# Serum metabolites (HILIC negative mode) in male CD2F1 mice bearing cachectic or non-cachectic colon carcinoma 26 tumors under isocaloric or ad libitum feeding

Serum was collected from male CD2F1 mice 12 days after they were inoculated with either a cachexia-inducing or a non-cachectic colon carcinoma 26 (C26) line. From day 6, the cachectic mice and one non-cachectic group were restricted to the same reduced, cachexia-matched food intake, and a second non-cachectic group ate freely. This design shows which serum changes stem from the cachectic tumor itself rather than from reduced eating. Polar metabolites and free fatty acids were measured by targeted LC-MS in negative ion mode.

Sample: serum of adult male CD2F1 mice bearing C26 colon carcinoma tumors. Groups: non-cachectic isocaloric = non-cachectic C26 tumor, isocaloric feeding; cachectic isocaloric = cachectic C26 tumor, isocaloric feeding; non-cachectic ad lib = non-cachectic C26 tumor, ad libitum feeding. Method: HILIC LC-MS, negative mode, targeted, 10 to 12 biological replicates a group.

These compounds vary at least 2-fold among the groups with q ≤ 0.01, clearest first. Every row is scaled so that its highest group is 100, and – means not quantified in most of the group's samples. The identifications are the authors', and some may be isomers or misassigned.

Molecule	non-cachectic isocaloric	cachectic isocaloric	non-cachectic ad lib
Acetoacetic acid	88	100	6
3-Hydroxybutyric acid	100	81	10
2-Hydroxybutyric acid	61	100	20
Citric acid	100	17	71
Glucose 6-phosphate	80	17	100
N-Acetylglycine	95	100	28
3-Ureidopropionic acid	36	100	16
Malonic acid	100	83	16
Fructose 6-phosphate	79	24	100
Glucose 1-phosphate	98	26	100
O-Succinylhomoserine	100	29	21
Beta-alanine	30	100	17
Propionic acid	86	100	29
Hippuric acid	18	11	100
N-Acetyltryptophan	58	100	29
3-Hydroxy-3-methylglutaric acid	100	72	30
Malic acid	100	28	68
N-Acetylalanine	39	100	43
FA 19:2	100	64	28
Pantothenic acid	56	100	35
3-(2-Hydroxyphenyl)propanoic acid	61	100	40
Fumaric acid	100	41	78
FA 24:6	41	52	100
Glucose	56	44	100
3-Methylglutaconic acid	54	44	100
Indolelactic acid	39	100	36
Succinic acid	100	43	59
FA 15:2	45	51	100

The ketone bodies acetoacetate and 3-hydroxybutyrate are high in both food-restricted groups and low in freely fed mice, so they track intake rather than cachexia. Several citric acid cycle intermediates (citrate, malate, succinate, fumarate) and the sugar phosphates glucose 6-phosphate, fructose 6-phosphate and glucose 1-phosphate are lowest in cachectic mice, including when compared with intake-matched controls. Hippuric acid, which comes from diet and gut microbes, is highest in freely fed mice.